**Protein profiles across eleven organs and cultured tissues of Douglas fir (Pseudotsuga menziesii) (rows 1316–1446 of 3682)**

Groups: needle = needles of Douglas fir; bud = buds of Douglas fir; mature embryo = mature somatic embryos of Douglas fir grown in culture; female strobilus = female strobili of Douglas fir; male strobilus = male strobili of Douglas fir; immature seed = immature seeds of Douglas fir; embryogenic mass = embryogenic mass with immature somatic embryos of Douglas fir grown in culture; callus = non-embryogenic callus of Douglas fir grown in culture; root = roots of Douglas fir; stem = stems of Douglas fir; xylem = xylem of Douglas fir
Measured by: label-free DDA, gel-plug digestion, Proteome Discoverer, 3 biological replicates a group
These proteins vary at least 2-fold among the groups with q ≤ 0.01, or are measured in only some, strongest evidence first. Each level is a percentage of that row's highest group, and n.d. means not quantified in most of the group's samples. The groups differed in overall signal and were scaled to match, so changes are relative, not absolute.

| Gene or accession | Name | needle | bud | mature embryo | female strobilus | male strobilus | immature seed | embryogenic mass | callus | root | stem | xylem |
| --- | --- | --- | --- | --- | --- | --- | --- | --- | --- | --- | --- | --- |
| PSME_00017523-RA | xyloglucan endotransglucosylase/hydrolase protein 9-like | 42 | 100 | 67 | 89 | 32 | 35 | 62 | 91 | 87 | 38 | 8 |
| PSME_00016221-RA | alcohol dehydrogenase 3 | 100 | 4 | n.d. | 12 | 8 | n.d. | n.d. | 5 | 5 | n.d. | n.d. |
| PSME_00019776-RA | aspartic proteinase nepenthesin-1-like | 14 | n.d. | 10 | 6 | n.d. | n.d. | 3 | 14 | 4 | 100 | 99 |
| PSME_00004940-RA | stromal 70 kDa heat shock-related protein, chloroplastic-like | 65 | 30 | 6 | 31 | 33 | 36 | 15 | 12 | 22 | 49 | 100 |
| PSME_00037764-RA | peptidyl-prolyl cis-trans isomerase | 30 | 50 | 16 | 31 | 34 | 14 | 14 | 13 | 16 | 33 | 100 |
| PSME_00022496-RA | alcohol dehydrogenase-like | n.d. | <1 | 32 | n.d. | 6 | 2 | 10 | 100 | 2 | <1 | 10 |
| PSME_00016490-RA |  | 100 | 27 | n.d. | 4 | 19 | n.d. | n.d. | 9 | n.d. | 24 | n.d. |
| PSME_00040697-RA | LOW QUALITY PROTEIN: probable phosphomutase PMU1 | 100 | 15 | 14 | 11 | 12 | n.d. | 6 | 13 | 9 | 16 | 18 |
| PSME_00022879-RA | myosin heavy chain, skeletal muscle | 6 | 24 | 16 | 22 | 35 | 47 | 24 | 27 | 73 | 21 | 100 |
| PSME_00044178-RA | heterogeneous nuclear ribonucleoprotein 1 | 13 | 8 | 100 | 7 | 22 | 19 | 54 | 58 | 6 | 44 | 7 |
| PSME_00031000-RA | chalcone synthase 1 | n.d. | 39 | n.d. | 28 | 5 | 8 | 2 | 6 | 100 | 6 | 2 |
| PSME_00006402-RA | putative G3BP-like protein isoform X1 | 5 | 81 | 76 | 70 | 71 | 9 | 100 | 42 | 25 | 30 | n.d. |
| PSME_00002971-RA | lysine--tRNA ligase-like isoform X1 | 21 | 100 | 71 | 73 | 69 | 49 | 41 | 30 | 52 | 50 | 4 |
| PSME_00036265-RA | UDP-glycosyltransferase 72B1-like | 10 | 6 | 18 | n.d. | n.d. | 90 | n.d. | 79 | 100 | 6 | n.d. |
| PSME_00020790-RA | ATP-dependent Clp protease proteolytic subunit-related protein 3, chloroplastic | 100 | 23 | 27 | 18 | 9 | 19 | 21 | 44 | 25 | 73 | 5 |
| PSME_00037674-RA | glutathione S-transferase U17-like | <1 | n.d. | <1 | n.d. | n.d. | n.d. | 15 | <1 | n.d. | n.d. | 100 |
| PSME_00030435-RA | allantoate deiminase | 46 | n.d. | 8 | n.d. | 25 | 16 | 4 | n.d. | 100 | n.d. | 51 |
| PSME_00020262-RA | histone H3.2 | 28 | 100 | 43 | 41 | 9 | 37 | 7 | 5 | 26 | 20 | n.d. |
| PSME_00052718-RA | photosystem II 10 kDa polypeptide, chloroplastic | 100 | 6 | n.d. | 16 | 3 | n.d. | n.d. | n.d. | n.d. | 43 | 14 |
| PSME_00001370-RA | thioredoxin-like protein AAED1, chloroplastic isoform X1 | 99 | 7 | 16 | n.d. | 5 | 10 | 2 | 14 | 6 | 69 | 100 |
| PSME_00021596-RA | U1 small nuclear ribonucleoprotein A-like isoform X1 | 100 | 9 | 54 | 21 | 20 | 23 | 27 | 13 | 8 | 20 | 17 |
| PSME_00026191-RA | uninformative | 47 | n.d. | 17 | 2 | n.d. | n.d. | 12 | 14 | 100 | 5 | n.d. |
| PSME_00006238-RA | glucose-1-phosphate adenylyltransferase large subunit 1 | 100 | 12 | 35 | 21 | 18 | 10 | 17 | 14 | 12 | 31 | 31 |
| PSME_00052443-RA | allene oxide synthase | 100 | 16 | 18 | 22 | 12 | 16 | 15 | 46 | 34 | 46 | 20 |
| PSME_00033948-RA | alpha,alpha-trehalose-phosphate synthase | n.d. | 2 | 4 | 4 | 6 | 3 | 16 | 100 | 9 | n.d. | n.d. |
| PSME_00000033-RA | probable protein arginine N-methyltransferase 1 | n.d. | 16 | 24 | 24 | 20 | 5 | 28 | 3 | n.d. | 20 | 100 |
| PSME_00011927-RA | probable methyltransferase PMT9 isoform X1 | n.d. | 27 | 23 | 45 | 53 | 14 | 100 | 5 | 16 | 2 | n.d. |
| PSME_00033320-RA | glycine-rich RNA-binding protein 6, mitochondrial | 17 | 100 | 4 | 22 | n.d. | 27 | 18 | 3 | n.d. | 9 | n.d. |
| PSME_00008869-RA | linoleate 9S-lipoxygenase 5, chloroplastic-like | 5 | <1 | n.d. | 3 | n.d. | n.d. | 2 | 100 | 3 | 5 | n.d. |
| PSME_00010533-RA | 60S ribosomal protein L18-2-like | 100 | 20 | 21 | 26 | 4 | 75 | 19 | 3 | 10 | 5 | n.d. |
| PSME_00045839-RA | protein YLS2-like | n.d. | 2 | 10 | 3 | 5 | n.d. | 100 | 13 | 6 | 2 | n.d. |
| PSME_00051599-RA | not_annotated | 3 | n.d. | n.d. | 48 | 24 | 27 | 1 | 3 | 9 | 16 | 100 |
| PSME_00017190-RA | probable alpha-galactosidase | n.d. | 8 | 62 | 8 | 10 | 38 | 41 | 100 | 13 | 34 | 22 |
| PSME_00026250-RA | Lipid transfer protein | n.d. | n.d. | 100 | n.d. | 7 | 3 | n.d. | n.d. | 17 | 7 | n.d. |
| PSME_00015245-RA | pentatricopeptide repeat-containing protein At4g32450, mitochondrial-like | 55 | 100 | 63 | 61 | 30 | 22 | 69 | 36 | 26 | 26 | 6 |
| PSME_00007110-RA | probable LRR receptor-like serine/threonine-protein kinase At1g56140 | 100 | 3 | 6 | 15 | 5 | n.d. | n.d. | 9 | n.d. | 36 | n.d. |
| PSME_00009029-RA | kinesin-like protein KCA2 isoform X1 | n.d. | 8 | 14 | 10 | 4 | 100 | 23 | n.d. | 14 | 4 | n.d. |
| PSME_00015395-RA | Coatomer subunit beta-1 | 17 | 3 | 4 | 15 | 15 | n.d. | 100 | 3 | 6 | 20 | 28 |
| PSME_00017110-RA | tRNA-dihydrouridine(47) synthase | 36 | 100 | 51 | 48 | 23 | 4 | 43 | 16 | 18 | 52 | n.d. |
| PSME_00017414-RA | peroxidase 41-like | 71 | 83 | 12 | 83 | 69 | 24 | 10 | 10 | 84 | 100 | 81 |
| PSME_00003130-RA | stem-specific protein TSJT1-like | 9 | 18 | 9 | 12 | 15 | 19 | 15 | 100 | 20 | 15 | 40 |
| PSME_00022645-RA | probable polygalacturonase | n.d. | 3 | 6 | 2 | 100 | 2 | 36 | 22 | 9 | 4 | n.d. |
| PSME_00002140-RA | actin | 86 | 13 | 100 | 2 | 8 | 17 | 57 | 66 | 12 | 1 | n.d. |
| PSME_00016833-RA | probable nucleoredoxin 2 isoform X1 | 36 | n.d. | 17 | 3 | 6 | 5 | n.d. | 100 | 6 | 13 | n.d. |
| PSME_00027374-RA | subtilisin-like protease SBT2.4 | n.d. | n.d. | n.d. | 3 | 9 | 100 | n.d. | n.d. | n.d. | 2 | n.d. |
| PSME_00022292-RA | pyruvate decarboxylase 1-like | 4 | 13 | 100 | 27 | 28 | 52 | 13 | 35 | 16 | 4 | 8 |
| PSME_00016809-RA | pyruvate dehydrogenase E1 component subunit alpha, mitochondrial | 95 | 44 | 17 | 38 | 48 | 18 | 31 | 68 | 73 | 36 | 100 |
| PSME_00002434-RA | expansin-like protein precursor | 100 | 19 | n.d. | n.d. | n.d. | n.d. | 1 | 12 | n.d. | 60 | n.d. |
| PSME_00009108-RA | dynamin-related protein 3A | 30 | 89 | 35 | 100 | 67 | 6 | 93 | 39 | 67 | 41 | 28 |
| PSME_00017913-RA | acyl-CoA-binding domain-containing protein 4-like isoform X2 | 7 | 18 | 29 | 37 | 58 | 31 | 54 | 100 | 78 | 5 | 11 |
| PSME_00047859-RA | plastocyanin-like domain protein | n.d. | n.d. | 100 | n.d. | <1 | 13 | 31 | 2 | 2 | 4 | n.d. |
| PSME_00006819-RA | purple acid phosphatase 23 | 11 | 3 | 100 | n.d. | 14 | n.d. | 29 | 15 | 6 | 7 | n.d. |
| PSME_00015997-RA | transportin-1-like isoform X2 | 2 | 5 | n.d. | 6 | 4 | 28 | 14 | 100 | 8 | 11 | n.d. |
| PSME_00001508-RA | uninformative | 100 | 6 | 2 | n.d. | n.d. | n.d. | n.d. | 13 | n.d. | 24 | 13 |
| PSME_00013870-RA | probable hydroxyacylglutathione hydrolase 2, chloroplast-like | 100 | 18 | 10 | 8 | 20 | 4 | 6 | 13 | 19 | 9 | 7 |
| PSME_00047747-RA | serine hydroxymethyltransferase 4 | 53 | 18 | 28 | 25 | 100 | 26 | 18 | 19 | 13 | 21 | 7 |
| PSME_00007937-RA | peptidase, putative | n.d. | 9 | n.d. | 4 | 100 | n.d. | 6 | 11 | 11 | 7 | n.d. |
| PSME_00006942-RA | caffeoyl-CoA O-methyltransferase | 8 | 19 | 4 | 24 | 100 | 71 | 25 | 35 | 76 | 7 | 10 |
| PSME_00014323-RA | alpha-dioxygenase 1-like | 100 | 10 | 8 | 5 | 1 | 10 | 14 | 11 | 4 | 22 | 8 |
| PSME_00036875-RA | AP-1 complex subunit gamma-2 | 10 | 41 | 44 | 100 | 82 | 71 | 78 | 50 | 78 | 8 | 40 |
| PSME_00034257-RA | UDP-glycosyltransferase 86A1-like | 100 | 40 | 7 | 20 | 31 | 97 | 28 | 23 | 40 | 81 | 25 |
| PSME_00008845-RA | elongation factor 1-gamma 2-like | 84 | 51 | 100 | 33 | 58 | 72 | 55 | 21 | 40 | 16 | 7 |
| PSME_00021535-RA | aspartate-semialdehyde dehydrogenase | 53 | 31 | 40 | 18 | 23 | 12 | 49 | 100 | 24 | 18 | 13 |
| PSME_00000452-RA | alcohol dehydrogenase class-3 | 39 | 27 | 74 | 25 | 26 | 37 | 17 | 33 | 13 | 23 | 100 |
| PSME_00043770-RA | ADP-ribosylation factor-like protein 8B | 32 | 22 | 5 | 16 | 28 | 28 | 95 | 74 | 100 | 48 | 84 |
| PSME_00004672-RA | brefeldin A-inhibited guanine nucleotide-exchange protein 5 isoform X2 | n.d. | 44 | 3 | 100 | 43 | 5 | 23 | 6 | 34 | 23 | 5 |
| PSME_00038646-RA | outer envelope pore protein 16-2, chloroplastic-like isoform X2 | n.d. | n.d. | 5 | n.d. | 100 | 8 | n.d. | 2 | n.d. | n.d. | n.d. |
| PSME_00009009-RA | adenosylhomocysteinase 1-like isoform X1 | 10 | 26 | 8 | 64 | 56 | 38 | 100 | 34 | 33 | 27 | 12 |
| PSME_00005856-RA | 60S ribosomal protein L8 | 7 | 30 | 54 | 83 | 5 | 81 | 100 | 16 | 20 | 7 | n.d. |
| PSME_00046694-RA | Rubredoxin-like superfamily protein | 100 | 2 | 3 | 21 | 2 | n.d. | n.d. | n.d. | n.d. | 36 | n.d. |
| PSME_00011781-RA | prolyl endopeptidase | 32 | 18 | 100 | 24 | 30 | 26 | 43 | 45 | 21 | 16 | 8 |
| PSME_00000729-RA | RNA polymerase II transcriptional coactivator KELP | 7 | 100 | 7 | 39 | 28 | 27 | 13 | 10 | 17 | 44 | 17 |
| PSME_00028795-RA | Zinc finger protein, putative | n.d. | 100 | 5 | 50 | n.d. | n.d. | 1 | n.d. | n.d. | n.d. | n.d. |
| PSME_00029904-RA | bifunctional aspartate aminotransferase and glutamate/aspartate-prephenate aminotransferase-like | 54 | 40 | 20 | 45 | 20 | 9 | 28 | 26 | 62 | 16 | 100 |
| PSME_00047208-RA | glycine-rich RNA-binding protein 3, mitochondrial | 16 | 100 | 38 | 48 | 43 | 22 | 78 | 67 | 78 | 47 | 59 |
| PSME_00036992-RA | not_annotated | 8 | 7 | 2 | 1 | 2 | n.d. | n.d. | 1 | n.d. | 24 | 100 |
| PSME_00055970-RA | beta-amylase 1, chloroplastic | 15 | 19 | 3 | 57 | 48 | n.d. | 5 | n.d. | 16 | 100 | 25 |
| PSME_00001780-RA | high mobility group B protein 1-like | n.d. | 100 | 20 | 68 | 5 | n.d. | 18 | 11 | 13 | n.d. | n.d. |
| PSME_00003703-RA | lipoxygenase | n.d. | 12 | n.d. | 25 | 7 | 18 | n.d. | 100 | 2 | 28 | n.d. |
| PSME_00025838-RA | proliferating cell nuclear antigen | 13 | 100 | 14 | 47 | 15 | n.d. | 28 | 17 | 10 | 10 | 14 |
| PSME_00013522-RA | probable xyloglucan endotransglucosylase/hydrolase protein 23 | n.d. | n.d. | 1 | n.d. | 100 | n.d. | n.d. | n.d. | <1 | 9 | n.d. |
| PSME_00010697-RA | flap endonuclease 1 | 6 | 66 | 100 | 36 | n.d. | 10 | 12 | 6 | 9 | n.d. | n.d. |
| PSME_00048528-RA | probable inactive purple acid phosphatase 29-like isoform X1 | 29 | 21 | 18 | 18 | 31 | 42 | 4 | 100 | 32 | 85 | 4 |
| PSME_00022126-RA | extradiol ring-cleavage dioxygenase-like | 25 | 32 | 14 | 11 | 50 | 34 | 67 | 54 | 100 | 39 | 67 |
| PSME_00016764-RA | universal stress protein A-like protein | n.d. | 11 | 100 | 6 | 80 | 17 | 20 | 12 | 7 | 5 | 21 |
| PSME_00051840-RA | UF642 l-GalL-responsive protein 1 | n.d. | n.d. | 4 | 100 | 31 | n.d. | n.d. | n.d. | n.d. | 6 | 11 |
| PSME_00036835-RA | peroxidase 72-like | n.d. | <1 | 3 | n.d. | <1 | n.d. | 100 | 2 | <1 | n.d. | n.d. |
| PSME_00021857-RA | photosystem I P700 apoprotein A1 (chloroplast) | 100 | 7 | n.d. | 15 | 3 | n.d. | n.d. | n.d. | n.d. | 37 | 8 |
| PSME_00022438-RA | glycerophosphodiester phosphodiesterase GDPD6-like | 48 | 9 | 10 | 19 | 15 | 8 | 24 | 100 | 23 | 26 | 57 |
| PSME_00034295-RA | not_annotated | 50 | 2 | n.d. | n.d. | 100 | n.d. | n.d. | 2 | 2 | 53 | n.d. |
| PSME_00022639-RA | Tubulin beta-1 chain | n.d. | 23 | 14 | 36 | 100 | 10 | 39 | 29 | 56 | 18 | 38 |
| PSME_00047761-RA | Momilactone A synthase | 100 | 8 | 5 | 7 | 8 | n.d. | n.d. | 13 | 39 | 24 | n.d. |
| PSME_00011245-RA | CBS domain-containing protein CBSCBSPB5 isoform X1 | 100 | 22 | n.d. | 21 | 25 | n.d. | 11 | 6 | 28 | 39 | n.d. |
| PSME_00009588-RA | acyl-CoA-binding domain-containing protein 4-like isoform X2 | 20 | 35 | 24 | 24 | 83 | 40 | 100 | 61 | 56 | 29 | 11 |
| PSME_00000125-RA | monocopper oxidase-like protein SKU5 | 14 | 98 | 71 | 88 | 53 | 49 | 22 | 87 | 93 | 61 | 100 |
| PSME_00014839-RA | ribonuclease P protein subunit p25-like protein isoform X4 | 2 | n.d. | 100 | n.d. | n.d. | 30 | 2 | 2 | n.d. | n.d. | n.d. |
| PSME_00000657-RA | Xyloglucan endotransglucosylase/hydrolase protein A precursor, putative | n.d. | 22 | 4 | 53 | 53 | 9 | 100 | n.d. | 7 | 15 | 14 |
| PSME_00006614-RA | aldehyde dehydrogenase family 3 member H1 | 100 | 15 | 16 | 14 | 10 | 12 | 43 | 16 | 14 | 37 | 13 |
| PSME_00033200-RA | peroxidase 12-like | 18 | n.d. | 17 | n.d. | 4 | n.d. | 3 | 30 | 2 | 100 | n.d. |
| PSME_00039428-RA | DEAD-box ATP-dependent RNA helicase 53 | 42 | 100 | 50 | 40 | 38 | 18 | 69 | 17 | 18 | 16 | 9 |
| PSME_00008547-RA | LOW QUALITY PROTEIN: anthocyanidin 3-O-glucosyltransferase 2-like | n.d. | n.d. | n.d. | n.d. | n.d. | 6 | n.d. | 7 | 100 | 1 | n.d. |
| PSME_00014507-RA | ATP-dependent zinc metalloprotease FTSH 2, chloroplastic | 100 | 8 | n.d. | 44 | 7 | n.d. | n.d. | 4 | 5 | 84 | 23 |
| PSME_00025588-RA | citrin precursor | n.d. | n.d. | n.d. | n.d. | 2 | 100 | n.d. | n.d. | n.d. | n.d. | n.d. |
| PSME_00029325-RA | strictosidine synthase 1-like | 13 | 7 | 10 | 43 | 7 | n.d. | 7 | 12 | 9 | 12 | 100 |
| PSME_00040254-RA | 1-aminocyclopropane-1-carboxylate oxidase | 65 | 17 | 18 | 38 | 6 | n.d. | 13 | n.d. | 100 | 39 | 6 |
| PSME_00044729-RA | persulfide dioxygenase ETHE1 homolog, mitochondrial isoform X3 | 34 | 13 | 100 | 17 | 18 | 41 | 3 | 27 | 29 | 14 | 8 |
| PSME_00002733-RA | linoleate 9S-lipoxygenase 6-like | 9 | 88 | 4 | 100 | 7 | n.d. | 5 | 85 | n.d. | n.d. | n.d. |
| PSME_00050693-RA | probable histone H2A.3-like isoform 1 | 17 | 2 | 100 | n.d. | n.d. | n.d. | 13 | 23 | 1 | n.d. | n.d. |
| PSME_00002710-RA | aldehyde dehydrogenase family 2 member C4 isoform X1 | n.d. | 2 | 9 | 9 | 8 | 6 | 33 | 14 | 100 | n.d. | 5 |
| PSME_00015081-RA | actin-7-like | 9 | 33 | 4 | 53 | 44 | 19 | 13 | 10 | 100 | 19 | 27 |
| PSME_00010711-RA | glutathione S-transferase F10-like | 16 | n.d. | n.d. | n.d. | n.d. | n.d. | 2 | 100 | n.d. | n.d. | n.d. |
| PSME_00008080-RA | expansin-B3-like | n.d. | n.d. | n.d. | n.d. | n.d. | n.d. | n.d. | 100 | n.d. | 3 | 96 |
| PSME_00001916-RA | thiol protease aleurain-like | n.d. | 3 | n.d. | 3 | 100 | n.d. | 54 | 51 | 4 | n.d. | n.d. |
| PSME_00025702-RA | acetyl-CoA acetyltransferase, cytosolic 1 | 57 | 31 | 49 | 33 | 81 | 53 | 60 | 79 | 100 | 31 | 11 |
| PSME_00015624-RA | probable inactive receptor kinase At5g58300 | n.d. | 46 | 26 | 39 | 45 | n.d. | 100 | 7 | 57 | 30 | 56 |
| PSME_00025089-RA | L-ascorbate peroxidase 3, peroxisomal | 22 | 3 | 14 | 4 | 58 | 25 | 16 | 18 | 4 | 100 | 88 |
| PSME_00012287-RA | HMG1/2-like protein | 100 | 32 | 69 | 15 | 8 | 17 | 4 | 18 | 12 | 12 | 17 |
| PSME_00039185-RA | calcium-dependent protein kinase 3 | 66 | 79 | 55 | 100 | 92 | 89 | 4 | n.d. | 79 | 53 | n.d. |
| PSME_00020871-RA | dnaJ homolog subfamily C member 2 | n.d. | 61 | 25 | 100 | 56 | n.d. | 18 | 20 | 71 | 81 | 8 |
| PSME_00015524-RA | RNA-binding family protein | <1 | 100 | 32 | 35 | 13 | 19 | 71 | 25 | 35 | 7 | 4 |
| PSME_00004953-RA | Cytochrome P450 76C4 | 100 | n.d. | 4 | n.d. | n.d. | n.d. | 8 | 2 | n.d. | n.d. | n.d. |
| PSME_00012344-RA | cysteine proteinase 15A | n.d. | n.d. | 100 | n.d. | n.d. | n.d. | n.d. | <1 | 1 | n.d. | n.d. |
| PSME_00046521-RA | ribonuclease 1-like | n.d. | 2 | n.d. | 1 | 100 | 32 | 42 | 9 | 4 | n.d. | n.d. |
| PSME_00021543-RA | serine carboxypeptidase 1 | 23 | n.d. | n.d. | n.d. | n.d. | 28 | n.d. | 3 | 4 | 12 | 100 |
| PSME_00056101-RA | mitochondrial import inner membrane translocase subunit TIM17-2-like | 10 | 79 | 30 | 41 | 77 | n.d. | 100 | 10 | 44 | 13 | 27 |
| PSME_00035590-RA | PTI1-like tyrosine-protein kinase 1 isoform X1 | 14 | 21 | 4 | 20 | 22 | 8 | 4 | 16 | 36 | 42 | 100 |
| PSME_00000580-RA | clustered mitochondria protein-like isoform X2 | n.d. | 40 | 70 | 71 | 17 | 14 | 100 | 5 | 13 | n.d. | n.d. |
| PSME_00034362-RA | probable histone H2A.5 | 45 | 74 | 100 | 8 | 2 | n.d. | 15 | 5 | 3 | 2 | n.d. |
| PSME_00001055-RA | 70 kDa peptidyl-prolyl isomerase-like isoform X1 | 20 | 68 | 97 | 83 | 53 | 100 | 59 | 22 | 73 | 24 | n.d. |
| PSME_00028317-RA | NADH-cytochrome b5 reductase-like protein | 100 | 18 | 16 | 27 | 30 | 8 | 10 | 58 | 12 | 74 | 33 |
| PSME_00016811-RA | pyruvate dehydrogenase E1 component subunit alpha, mitochondrial-like | 79 | 31 | 14 | 41 | 45 | 11 | 34 | 61 | 100 | 58 | 62 |